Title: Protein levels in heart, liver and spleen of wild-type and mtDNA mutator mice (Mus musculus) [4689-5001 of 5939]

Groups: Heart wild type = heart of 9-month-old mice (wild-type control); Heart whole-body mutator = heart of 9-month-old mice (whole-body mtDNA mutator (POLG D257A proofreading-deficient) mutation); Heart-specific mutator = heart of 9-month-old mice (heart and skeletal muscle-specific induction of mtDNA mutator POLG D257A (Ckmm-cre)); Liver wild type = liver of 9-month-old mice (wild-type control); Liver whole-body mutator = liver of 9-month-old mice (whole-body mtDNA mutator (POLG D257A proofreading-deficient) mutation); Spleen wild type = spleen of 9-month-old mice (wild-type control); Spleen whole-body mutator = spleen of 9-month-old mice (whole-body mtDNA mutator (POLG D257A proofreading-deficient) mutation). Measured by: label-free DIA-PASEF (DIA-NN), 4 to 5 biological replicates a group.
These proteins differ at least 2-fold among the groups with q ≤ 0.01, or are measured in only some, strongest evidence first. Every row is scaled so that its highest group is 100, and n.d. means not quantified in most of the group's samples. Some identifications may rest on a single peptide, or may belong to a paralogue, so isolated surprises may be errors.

gene,protein,Heart wild type,Heart whole-body mutator,Heart-specific mutator,Liver wild type,Liver whole-body mutator,Spleen wild type,Spleen whole-body mutator
Faf2,FAS-associated factor 2,50,49,61,100,93,67,69
Cpd,Carboxypeptidase D,96,100,90,88,92,47,91
Commd6,COMM domain-containing protein 6,49,71,56,100,94,95,92
Rgs6,Regulator of G-protein signaling 6,100,75,78,n.d.,n.d.,n.d.,21
Gmip,GEM-interacting protein,n.d.,n.d.,n.d.,29,26,100,72
Jmjd7,Bifunctional peptidase and (3S)-lysyl hydroxylase Jmjd7,89,96,100,54,61,48,53
Cul9,Cullin-9,77,99,100,39,44,55,77
Rab2b,Ras-related protein Rab-2B,57,62,53,35,55,100,89
Rfesd,Rieske domain-containing protein,n.d.,82,100,32,n.d.,53,100
Serpina3b,Serine protease inhibitor A3B,n.d.,34,n.d.,n.d.,40,28,100
Eml5,Echinoderm microtubule-associated protein-like 5,n.d.,36,35,n.d.,n.d.,73,100
Ddx56,Probable ATP-dependent RNA helicase DDX56,36,36,43,59,53,80,100
Cep250,Centrosome-associated protein CEP250,n.d.,n.d.,n.d.,39,100,18,17
Man1a2,"Mannosyl-oligosaccharide 1,2-alpha-mannosidase IB",n.d.,54,44,100,92,54,59
Lrch4,Leucine-rich repeat and calponin homology domain-containing protein 4,n.d.,34,n.d.,40,48,100,83
Stk16,Serine/threonine-protein kinase 16,n.d.,n.d.,67,100,96,44,43
Tm9sf1,Transmembrane 9 superfamily member 1,53,50,51,100,84,52,50
Fam241b,Protein FAM241B,n.d.,84,89,79,100,29,n.d.
Adgrl2,Adhesion G protein-coupled receptor L2,100,99,77,99,97,56,41
Ank1,Ankyrin-1,91,49,100,59,34,83,96
Aatf,Protein AATF,n.d.,n.d.,n.d.,38,37,71,100
Bcl6,B-cell lymphoma 6 protein homolog,75,100,88,40,34,59,42
Igkv6-23,Immunoglobulin kappa variable 6-23,44,38,64,36,21,100,28
Fcsk,L-fucose kinase,63,62,67,100,89,46,41
Nme1,Nucleoside diphosphate kinase A,55,50,58,100,91,78,79
Eipr1,EARP and GARP complex-interacting protein 1,49,58,48,63,58,100,77
Shroom1,Protein Shroom1,n.d.,n.d.,53,100,76,n.d.,24
Znf687,Zinc finger protein 687,n.d.,n.d.,n.d.,100,84,46,58
OTTMUSWSBG00059281,"Immunity related GTPase, B5-B3 tandem, isoform 1",n.d.,n.d.,37,38,47,100,74
Ttc39b,Tetratricopeptide repeat protein 39B,47,51,48,76,100,58,52
Strbp,Spermatid perinuclear RNA-binding protein,n.d.,n.d.,n.d.,43,44,100,71
Btf3,Transcription factor BTF3,42,31,36,43,43,63,100
Yes1,Tyrosine-protein kinase Yes,n.d.,n.d.,n.d.,100,99,35,n.d.
Nfkbib,NF-kappa-B inhibitor beta,44,43,70,78,63,100,81
Cdc40,Pre-mRNA-processing factor 17,n.d.,43,n.d.,62,64,100,77
Pus1,Pseudouridylate synthase 1 homolog,46,58,49,52,54,73,100
Cpeb2,Cytoplasmic polyadenylation element-binding protein 2,100,90,97,83,71,45,44
Gmpr2,GMP reductase 2,52,57,47,62,66,82,100
Arhgap26,Rho GTPase-activating protein 26,98,100,86,58,44,80,58
Ly6c2,Lymphocyte antigen 6C2,100,92,n.d.,n.d.,n.d.,31,40
Ptprb,Receptor-type tyrosine-protein phosphatase beta,69,98,100,68,84,44,41
Rsad2,S-adenosylmethionine-dependent nucleotide dehydratase RSAD2,n.d.,n.d.,n.d.,31,27,31,100
Dnajb2,DnaJ homolog subfamily B member 2,100,99,94,93,68,47,74
Xpot,Exportin-T,51,47,54,78,79,53,100
Mettl27,Methyltransferase domain-containing protein,n.d.,n.d.,n.d.,87,100,48,45
Ddo,D-aspartate oxidase,100,74,95,39,44,n.d.,n.d.
Upf3b,UPF3 regulator of nonsense transcripts homolog B (yeast),54,41,49,100,92,95,94
Pcbd2,Pterin-4-alpha-carbinolamine dehydratase 2,91,77,93,100,97,47,49
Ctso,Cathepsin O,n.d.,64,56,100,100,65,43
Colec12,Collectin-12,94,100,87,63,47,85,68
Iqsec1,IQ motif and SEC7 domain-containing protein 1,58,45,45,70,63,91,100
Tmem87b,Transmembrane protein 87B,73,100,69,92,83,38,36
Ppil4,Peptidyl-prolyl cis-trans isomerase-like 4,27,36,33,33,32,100,85
Sdf2,Stromal cell-derived factor 2,49,61,53,100,97,48,49
Hgh1,Protein HGH1 homolog,69,43,50,52,48,77,100
Igkv4-91,Immunoglobulin kappa chain variable 4-91,60,31,100,36,23,79,23
Ralgapa2,Ral GTPase-activating protein subunit alpha-2,87,82,100,72,81,40,54
Cdc26,Anaphase-promoting complex subunit CDC26,56,61,n.d.,n.d.,34,94,100
Ikbkb,Inhibitor of nuclear factor kappa-B kinase subunit beta,65,55,48,60,50,100,73
Crtc3,CREB-regulated transcription coactivator 3,55,45,55,44,44,100,71
Abhd4,(Lyso)-N-acylphosphatidylethanolamine lipase,64,75,73,94,100,44,57
Slc16a3,Monocarboxylate transporter 4,n.d.,47,33,60,47,81,100
Dok3,Docking protein 3,66,n.d.,81,25,18,100,70
Brat1,Integrator complex assembly factor BRAT1,76,100,68,34,28,33,44
Plod1,"Procollagen-lysine,2-oxoglutarate 5-dioxygenase 1",92,100,93,64,86,45,58
Arhgef15,Rho guanine nucleotide exchange factor 15,78,100,75,42,39,n.d.,n.d.
Smarca2,SWI/SNF-related matrix-associated actin-dependent regulator of chromatin subfamily A member 2,50,42,38,72,63,100,70
Dffb,DNA fragmentation factor subunit beta,n.d.,n.d.,n.d.,n.d.,41,100,55
Gbp6,Guanylate-binding protein 6,88,100,81,62,55,68,43
Znf598,E3 ubiquitin-protein ligase ZNF598,38,38,69,100,100,63,88
H2-DMb1,H2-M beta1,n.d.,n.d.,n.d.,n.d.,n.d.,100,33
Mier1,Mesoderm induction early response protein 1,47,45,49,37,39,100,76
Atp7b,Copper-transporting ATPase 2,n.d.,n.d.,n.d.,100,95,41,46
Gimap8,GTPase IMAP family member 8,38,43,42,39,38,100,35
Malt1,Mucosa-associated lymphoid tissue lymphoma translocation protein 1 homolog,n.d.,n.d.,n.d.,33,33,100,55
Klf1,Kruppel-like transcription factor 1 (erythroid),n.d.,n.d.,n.d.,n.d.,n.d.,22,100
Polr3f,DNA-directed RNA polymerase III subunit RPC6,n.d.,n.d.,n.d.,42,48,88,100
Dlgap4,Disks large-associated protein 4,87,91,95,58,42,100,90
Ccdc28a,Coiled-coil domain containing 28A,96,82,100,46,62,47,49
Kif22,Kinesin-like protein KIF22,100,n.d.,n.d.,n.d.,34,31,70
Cwc25,Pre-mRNA-splicing factor CWC25 homolog,n.d.,47,40,67,61,100,88
Slc2a8,"Solute carrier family 2, facilitated glucose transporter member 8",100,n.d.,97,54,44,33,48
Fam120b,Constitutive coactivator of peroxisome proliferator-activated receptor gamma,98,100,86,66,71,45,40
Trim26,Tripartite motif-containing protein 26,n.d.,n.d.,n.d.,43,35,100,83
Trim12a,Tripartite motif-containing protein 12A,n.d.,n.d.,n.d.,49,36,100,68
Tusc1,Tumor suppressor candidate gene 1 protein homolog,n.d.,n.d.,n.d.,n.d.,38,65,100
Lsm3,U6 snRNA-associated Sm-like protein LSm3,28,33,27,42,32,100,66
Slc35f6,Solute carrier family 35 member F6,100,94,91,46,57,64,55
Qrich1,Transcriptional regulator QRICH1,44,38,36,59,52,100,96
Ncbp2,Nuclear cap-binding protein subunit 2,45,44,43,56,52,100,84
Ap1g2,AP-1 complex subunit gamma-like 2,76,46,34,34,33,97,100
Znf830,Zinc finger protein 830,40,43,44,62,54,97,100
Hycc2,Hyccin 2,n.d.,n.d.,n.d.,100,96,40,59
Lyst,Lysosomal-trafficking regulator,61,n.d.,25,73,70,100,84
Trak2,"Trafficking protein, kinesin binding 2",95,83,100,n.d.,54,41,71
Lsm8,U6 snRNA-associated Sm-like protein LSm8,42,45,44,49,51,100,65
Gprin3,G protein-regulated inducer of neurite outgrowth 3,n.d.,n.d.,51,100,95,35,34
Wdr46,WD repeat-containing protein 46,n.d.,n.d.,n.d.,46,39,76,100
Gart,Trifunctional purine biosynthetic protein adenosine-3,60,54,55,61,49,56,100
Bco2,"Carotenoid-cleaving dioxygenase, mitochondrial",n.d.,n.d.,n.d.,100,96,40,40
Snx17,Sorting nexin-17,58,66,50,49,57,100,73
Filip1,Filamin-A-interacting protein 1,74,64,72,100,91,31,26
Tnfrsf13b,Tumor necrosis factor receptor superfamily member 13B,n.d.,n.d.,n.d.,n.d.,n.d.,100,29
Adipor2,Adiponectin receptor protein 2,n.d.,n.d.,n.d.,100,40,n.d.,n.d.
Btla,B- and T-lymphocyte attenuator,n.d.,n.d.,n.d.,n.d.,n.d.,100,29
Yy1,Transcriptional repressor protein YY1,52,56,34,35,33,100,63
Vps54,Vacuolar protein sorting-associated protein 54,n.d.,n.d.,n.d.,100,70,39,49
Bnip1,Vesicle transport protein SEC20,100,88,90,99,79,47,52
Atad5,ATPase family AAA domain-containing protein 5,100,n.d.,100,n.d.,27,37,69
Tpcn1,Two pore calcium channel protein 1,56,53,63,85,87,43,100
Rpap3,RNA polymerase II-associated protein 3,54,48,60,77,65,85,100
Ptpn21,Tyrosine-protein phosphatase non-receptor type 21,87,84,98,92,100,38,54
Isg20l2,Interferon-stimulated 20 kDa exonuclease-like 2,n.d.,n.d.,n.d.,30,n.d.,100,86
Gm55359,"Predicted gene, 55359",78,100,83,41,72,n.d.,56
Zc3h4,Zinc finger CCCH domain-containing protein 4,45,54,57,54,51,98,100
Ramac,RNA guanine-N7 methyltransferase activating subunit,40,39,44,55,43,100,82
Rai2,Retinoic acid-induced protein 2,n.d.,38,n.d.,n.d.,n.d.,100,83
Nudcd3,NudC domain-containing protein 3,100,100,90,57,49,88,99
Comtd1,Catechol O-methyltransferase domain-containing protein 1,70,100,81,63,92,40,88
Irgm2,Immunity-related GTPase family M protein 2,38,n.d.,66,90,100,84,65
Lamtor4,Ragulator complex protein LAMTOR4,100,89,100,n.d.,41,47,39
Dock10,Dedicator of cytokinesis protein 10,17,n.d.,100,18,23,75,55
Parp3,Protein mono-ADP-ribosyltransferase PARP3,62,56,59,82,100,92,50
Tjap1,Tight junction-associated protein 1,71,84,98,33,49,92,100
Septin12,Septin-9,n.d.,n.d.,n.d.,95,100,35,n.d.
Manbal,Protein MANBAL,n.d.,28,n.d.,100,56,43,52
Tut7,Terminal uridylyltransferase 7,45,51,51,86,91,71,100
F5,Coagulation factor V,44,44,43,57,64,91,100
Mmtag2,Multiple myeloma tumor-associated protein 2 homolog,n.d.,n.d.,n.d.,51,31,100,66
Glb1l,Beta-galactosidase-1-like protein,n.d.,n.d.,n.d.,70,100,36,58
Tmem179b,Transmembrane protein 179B,43,40,40,52,45,100,75
Slc2a1,"Solute carrier family 2, facilitated glucose transporter member 1",89,83,84,42,49,100,82
Rela,Transcription factor p65,60,64,45,64,58,100,74
Srcap,Snf2-related CREBBP activator protein,39,52,85,59,54,100,88
Rasal3,RAS protein activator like-3,n.d.,n.d.,n.d.,31,n.d.,100,44
Igkv6-13,Immunoglobulin kappa variable 6-13,n.d.,94,100,58,34,67,32
Fmod,Fibromodulin,34,23,26,30,24,100,80
Ddx27,Probable ATP-dependent RNA helicase DDX27,52,n.d.,n.d.,42,37,65,100
Fgd3,"FYVE, RhoGEF and PH domain-containing protein 3",n.d.,n.d.,n.d.,23,17,100,77
Med28,Mediator of RNA polymerase II transcription subunit 28,n.d.,35,n.d.,n.d.,n.d.,100,95
Txndc12,Thioredoxin domain-containing protein 12,50,47,44,81,100,63,57
Pvalb,Parvalbumin alpha,49,79,100,54,33,18,32
Q7M084,"Kininogen, LMW",n.d.,100,n.d.,60,63,31,n.d.
Icmt,Protein-S-isoprenylcysteine O-methyltransferase,100,84,99,89,100,59,40
Fmr1,Fragile X messenger ribonucleoprotein 1,n.d.,36,42,69,72,83,100
Fkbp9,Peptidyl-prolyl cis-trans isomerase FKBP9,81,100,80,48,56,55,56
Ralgapa1,Ral GTPase-activating protein subunit alpha-1,100,82,95,n.d.,47,70,65
Nr3c1,Glucocorticoid receptor,51,49,52,68,61,100,77
Ergic2,Endoplasmic reticulum-Golgi intermediate compartment protein 2,42,51,52,100,87,47,48
Rxrb,Retinoic acid receptor RXR-beta,n.d.,41,69,56,44,100,99
Os9,Protein OS-9,29,n.d.,33,88,100,54,55
Prox1,Prospero homeobox protein 1,76,n.d.,43,100,96,n.d.,n.d.
Iap,IgE-binding protein,36,n.d.,34,n.d.,52,100,92
Dnajc24,DnaJ homolog subfamily C member 24,68,82,67,53,41,100,96
Folr2,Folate receptor beta,n.d.,50,39,64,100,n.d.,n.d.
Serpinf1,Pigment epithelium-derived factor,86,77,100,91,81,65,43
Nt5dc1,5'-nucleotidase domain-containing protein 1,n.d.,38,42,81,73,100,99
Apba3,Amyloid-beta A4 precursor protein-binding family A member 3,n.d.,n.d.,n.d.,100,80,43,36
1110065P20Rik,RIKEN cDNA 1110065P20 gene,n.d.,n.d.,n.d.,100,67,39,38
Fam151b,Protein FAM151B,53,45,41,100,98,81,53
Atp6v1d,V-type proton ATPase subunit D,49,58,58,83,88,80,100
Map4k4,Mitogen-activated protein kinase kinase kinase kinase 4,100,84,82,41,41,85,73
Znf326,DBIRD complex subunit ZNF326,56,46,60,100,82,70,53
Dap,Death-associated protein 1,n.d.,26,n.d.,82,62,100,48
Mrfap1,MORF4 family-associated protein 1,42,36,32,31,37,69,100
Nln,"Neurolysin, mitochondrial",62,80,57,88,100,50,76
Cdk1,Cyclin-dependent kinase 1,n.d.,n.d.,n.d.,n.d.,n.d.,40,100
Ngef,Ephexin-1,n.d.,n.d.,n.d.,100,84,n.d.,43
Gimap1,GTPase IMAP family member 1,n.d.,n.d.,n.d.,21,n.d.,100,39
Smtn,Smoothelin,95,79,100,24,n.d.,48,32
Morc3,MORC family CW-type zinc finger protein 3,n.d.,46,26,32,31,97,100
Impdh1,Inosine-5'-monophosphate dehydrogenase 1,45,53,49,53,36,80,100
Eif4e2,Eukaryotic translation initiation factor 4E type 2,39,57,41,89,86,88,100
Dnajc5,DnaJ homolog subfamily C member 5,82,100,85,39,36,56,47
Rabggtb,Geranylgeranyl transferase type-2 subunit beta,100,90,96,87,86,48,55
Tma16,Translation machinery-associated protein 16,48,44,n.d.,39,41,80,100
Slx9,Ribosome biogenesis protein SLX9 homolog,45,n.d.,n.d.,44,49,73,100
Pop1,"Processing of 1, ribonuclease P/MRP family, (S. cerevisiae)",25,n.d.,n.d.,57,59,83,100
Prr12,Proline-rich protein 12,n.d.,n.d.,n.d.,n.d.,34,98,100
Zfand1,AN1-type zinc finger protein 1,100,77,90,93,91,48,53
Pdrg1,p53 and DNA damage-regulated protein 1,n.d.,28,54,47,48,51,100
Borcs7,BLOC-1-related complex subunit 7,92,100,93,45,44,81,71
Capn7,Calpain-7,87,76,100,53,48,50,47
Camlg,Guided entry of tail-anchored proteins factor CAMLG,n.d.,100,n.d.,45,42,60,55
Pfdn4,Prefoldin subunit 4,52,58,45,45,37,84,100
Ralgps2,Ras-specific guanine nucleotide-releasing factor RalGPS2,n.d.,40,24,46,47,100,53
Rtn1,Reticulon-1,36,36,28,42,40,100,35
Galns,N-acetylgalactosamine-6-sulfatase,49,60,48,66,100,88,89
Ddx41,Probable ATP-dependent RNA helicase DDX41,n.d.,39,n.d.,59,64,95,100
Gdpd1,Lysophospholipase D GDPD1,100,95,94,n.d.,n.d.,40,45
Ntmt1,N-terminal Xaa-Pro-Lys N-methyltransferase 1,62,82,69,51,47,64,100
Wdr43,WD repeat-containing protein 43,50,37,n.d.,41,42,80,100
Calhm6,Calcium homeostasis modulator protein 6,n.d.,n.d.,n.d.,45,36,100,63
Psmd10,26S proteasome non-ATPase regulatory subunit 10,46,56,51,68,67,100,92
Sharpin,Sharpin,n.d.,n.d.,n.d.,n.d.,36,100,70
Gns,N-acetylglucosamine-6-sulfatase,45,58,50,67,69,100,80
Cyp2u1,Cytochrome P450 2U1,60,59,53,100,30,23,72
Sympk,Symplekin,43,40,42,59,67,90,100
Ncor1,Nuclear receptor corepressor 1,43,58,36,62,61,100,97
Tbc1d10b,TBC1 domain family member 10B,60,69,63,43,52,93,100
Abhd18,Protein ABHD18,100,96,85,n.d.,45,n.d.,n.d.
Tal1,T-cell acute lymphocytic leukemia protein 1 homolog,n.d.,n.d.,n.d.,n.d.,n.d.,29,100
Prrc2c,Protein PRRC2C,53,46,47,53,51,96,100
Sp140,Sp140 nuclear body protein,n.d.,n.d.,n.d.,n.d.,26,100,76
Arhgap31,Rho GTPase-activating protein 31,94,100,100,48,60,76,80
Irs1,Insulin receptor substrate 1,n.d.,n.d.,n.d.,100,96,40,30
Wtap,Pre-mRNA-splicing regulator WTAP,n.d.,46,32,56,51,100,94
Mmp9,Matrix metalloproteinase-9,n.d.,n.d.,n.d.,n.d.,35,54,100
Akt3,RAC-gamma serine/threonine-protein kinase,52,87,51,n.d.,36,100,90
Retnlg,Resistin-like gamma,n.d.,n.d.,n.d.,n.d.,40,86,100
Cemip2,Cell surface hyaluronidase,71,87,76,80,100,44,59
Gga2,ADP-ribosylation factor-binding protein GGA2,88,80,88,52,49,100,75
Myo1d,Unconventional myosin-Id,56,47,54,82,100,47,61
Ciz1,CDKN1A interacting zinc finger protein 1,n.d.,29,n.d.,n.d.,n.d.,90,100
Ythdc1,YTH domain-containing protein 1,68,61,100,32,32,49,45
Champ1,Chromosome alignment-maintaining phosphoprotein 1,47,41,50,48,44,100,91
Mcpt3,Mast cell protease 3,49,43,48,100,95,78,23
Snip1,Smad nuclear-interacting protein 1,n.d.,n.d.,n.d.,37,40,100,91
Hdgfl2,Hepatoma-derived growth factor-related protein 2,46,42,46,59,53,100,91
Bola1,BolA-like protein 1,89,77,100,63,71,41,56
Dapk1,Death-associated protein kinase 1,n.d.,n.d.,n.d.,100,90,34,43
Gpbp1,Vasculin,n.d.,49,56,41,39,73,100
Als2,Alsin,n.d.,n.d.,43,100,88,31,29
5730455P16Rik,Protein Njmu-R1,n.d.,58,45,100,92,65,72
Kat7,Histone acetyltransferase KAT7,n.d.,83,49,42,43,100,91
Epsti1,Epithelial-stromal interaction protein 1,n.d.,n.d.,n.d.,n.d.,n.d.,100,41
Sult5a1,Sulfotransferase,n.d.,n.d.,n.d.,100,45,n.d.,n.d.
Trmt6,tRNA (adenine(58)-N(1))-methyltransferase non-catalytic subunit TRM6,n.d.,n.d.,40,64,74,81,100
Tdrkh,Tudor and KH domain-containing protein,82,100,84,73,77,42,43
Npy,Pro-neuropeptide Y,88,100,81,n.d.,n.d.,51,35
Hfe,Hereditary hemochromatosis protein homolog,46,49,45,92,91,100,75
Clcn2,Chloride channel protein 2,n.d.,n.d.,n.d.,100,64,n.d.,36
H3-5/H3c1/H3c2/…,Histone H3.3C,41,37,35,37,35,100,58
Ptprj,Receptor-type tyrosine-protein phosphatase eta,56,38,45,38,36,100,95
Ly9,T-lymphocyte surface antigen Ly-9,n.d.,n.d.,n.d.,n.d.,30,100,51
Slc7a6os,Probable RNA polymerase II nuclear localization protein SLC7A6OS,47,42,55,90,82,100,98
Cd2,T-cell surface antigen CD2,n.d.,n.d.,n.d.,n.d.,n.d.,100,36
Itpk1,Inositol-tetrakisphosphate 1-kinase,n.d.,n.d.,47,81,66,100,88
Otud5,OTU domain-containing protein 5,n.d.,53,56,38,33,89,100
Slc35d2,Nucleotide sugar transporter SLC35D2,n.d.,n.d.,n.d.,100,96,37,n.d.
Pmm1,Phosphomannomutase 1,59,58,58,46,36,86,100
Fam20b,Glycosaminoglycan xylosylkinase,100,90,90,63,59,49,58
Memo1,Protein MEMO1,100,84,86,77,75,44,68
Secisbp2l,Selenocysteine insertion sequence-binding protein 2-like,67,49,70,100,80,39,39
Map1a,Microtubule-associated protein 1A,96,100,90,50,34,99,71
Tmem109,Voltage-gated monoatomic cation channel TMEM109,84,98,100,47,50,56,40
Park7,Parkinson disease protein 7 homolog,100,100,93,91,70,58,49
Haus6,"HAUS augmin-like complex, subunit 6",n.d.,n.d.,n.d.,46,45,99,100
Cadm1,Cell adhesion molecule 1,30,32,24,73,100,60,49
Mien1,Migration and invasion enhancer 1,92,100,97,48,49,42,38
Pex19,Peroxisomal biogenesis factor 19,85,100,83,78,79,37,39
Ppp1r36,"Protein phosphatase 1, regulatory subunit 36",n.d.,n.d.,n.d.,73,100,42,42
Wwc2,Protein WWC2,69,100,75,56,68,42,43
Etv6,Transcription factor ETV6,n.d.,39,n.d.,63,60,77,100
Q8K3G7,,62,78,64,43,53,99,100
Cdr2l,Cerebellar degeneration-related protein 2-like,n.d.,n.d.,n.d.,40,39,58,100
Cpa3,Mast cell carboxypeptidase A,94,71,100,n.d.,n.d.,69,29
Cd40,Tumor necrosis factor receptor superfamily member 5,n.d.,n.d.,n.d.,n.d.,n.d.,100,34
Sepsecs,O-phosphoseryl-tRNA(Sec) selenium transferase,100,80,70,88,77,25,27
3110009E18Rik,RIKEN cDNA 3110009E18 gene,n.d.,n.d.,n.d.,27,n.d.,100,58
Med15,Mediator of RNA polymerase II transcription subunit 15,n.d.,45,44,68,69,87,100
Ighv1-81,Immunoglobulin heavy variable 1-81,69,45,82,43,34,100,33
Sap30bp,SAP30-binding protein,n.d.,n.d.,n.d.,45,43,100,80
Fkbp3,Peptidyl-prolyl cis-trans isomerase FKBP3,96,78,100,60,48,46,44
Prmt7,Protein arginine N-methyltransferase 7,89,85,100,49,54,56,85
Mtx3,Metaxin,75,74,100,89,83,n.d.,35
Myl10,"Myosin, light chain 10, regulatory",52,62,49,36,31,100,59
Slc16a10,Monocarboxylate transporter 10,37,41,39,88,100,52,54
Sumf1,Formylglycine-generating enzyme,56,56,48,80,100,45,54
Ubqln2,Ubiquilin-2,59,58,54,41,40,100,83
Pik3cg,"Phosphatidylinositol 4,5-bisphosphate 3-kinase catalytic subunit gamma isoform",n.d.,n.d.,n.d.,n.d.,37,100,79
Xpo5,Exportin-5,49,58,49,52,47,68,100
Pyroxd2,Pyridine nucleotide-disulfide oxidoreductase domain-containing protein 2,n.d.,n.d.,n.d.,65,100,n.d.,40
Nradd,Death domain-containing membrane protein NRADD,n.d.,n.d.,28,n.d.,n.d.,100,55
Klhdc7a,Kelch domain-containing protein 7A,n.d.,n.d.,n.d.,100,98,n.d.,38
Fgl1,Fibrinogen-like protein 1,n.d.,n.d.,n.d.,39,100,n.d.,33
Icam1,Intercellular adhesion molecule 1,39,77,47,41,59,100,74
Wdr70,WD repeat-containing protein 70,n.d.,n.d.,n.d.,56,49,100,90
Slc7a8,Large neutral amino acids transporter small subunit 2,n.d.,n.d.,n.d.,37,59,67,100
Map3k19,Mitogen-activated protein kinase kinase kinase 19,41,49,37,43,44,100,76
Atp6v1f,V-type proton ATPase subunit F,55,52,48,66,71,94,100
Bcl2,Apoptosis regulator Bcl-2,n.d.,44,n.d.,n.d.,n.d.,100,67
Tubb4a,Tubulin beta-4A chain,97,100,87,44,45,33,36
Tbc1d10c,Carabin,n.d.,n.d.,n.d.,n.d.,n.d.,100,36
Pals1,Protein PALS1,77,n.d.,72,100,98,44,37
Serbp1,SERPINE1 mRNA-binding protein 1,34,39,37,57,44,60,100
Mxra8,Matrix remodeling-associated protein 8,n.d.,100,n.d.,41,39,74,56
Fkbp11,Peptidyl-prolyl cis-trans isomerase FKBP11,35,43,31,100,93,47,41
Naa20,N-alpha-acetyltransferase 20,100,87,95,58,62,45,68
Rbfa,"Putative ribosome-binding factor A, mitochondrial",82,100,71,65,84,40,72
Pde1b,"Dual specificity calcium/calmodulin-dependent 3',5'-cyclic nucleotide phosphodiesterase 1B",n.d.,56,n.d.,n.d.,n.d.,100,33
Foxo1,Forkhead box protein O1,48,71,74,43,45,100,33
Kti12,Protein KTI12 homolog,42,37,38,49,57,60,100
Trabd,TraB domain-containing protein,100,95,99,95,92,46,45
Rfx5,DNA-binding protein Rfx5,n.d.,n.d.,n.d.,42,34,100,58
Hspa5,Endoplasmic reticulum chaperone BiP,45,48,46,100,81,61,58
Muc13,Mucin-13,n.d.,n.d.,n.d.,n.d.,n.d.,39,100
Il4i1,L-amino-acid oxidase,n.d.,n.d.,n.d.,21,n.d.,100,28
Prkrip1,PRKR-interacting protein 1,n.d.,72,n.d.,34,41,100,81
Rft1,Man(5)GlcNAc(2)-PP-dolichol translocation protein RFT1,60,59,66,100,89,47,46
Nme4,"Nucleoside diphosphate kinase, mitochondrial",n.d.,48,n.d.,n.d.,40,45,100
Gnb5,Guanine nucleotide-binding protein subunit beta-5,100,89,85,n.d.,n.d.,63,28
Ifit1,Antiviral innate immune response effector IFIT1,47,55,45,71,100,48,64
Ifitm3,Interferon-induced transmembrane protein 3,50,62,53,92,95,59,100
Sh2d1a,SH2 domain-containing protein 1A,n.d.,n.d.,n.d.,n.d.,n.d.,100,31
Extl2,Exostosin-like 2,100,n.d.,88,79,55,32,49
Scoc,Short coiled-coil protein,90,71,100,34,34,31,53
Psd3,PH and SEC7 domain-containing protein 3,n.d.,76,n.d.,100,86,51,39
Tank,TRAF family member-associated NF-kappa-B activator,n.d.,n.d.,n.d.,45,28,100,68
Wnk2,Serine/threonine-protein kinase WNK2,90,71,74,52,47,100,100
Bclaf3,BCLAF1 and THRAP3 family member 3,n.d.,41,n.d.,36,48,81,100
Xpo4,Exportin-4,62,67,53,48,51,72,100
Prpf40b,Pre-mRNA-processing factor 40 homolog B,90,57,100,61,40,62,53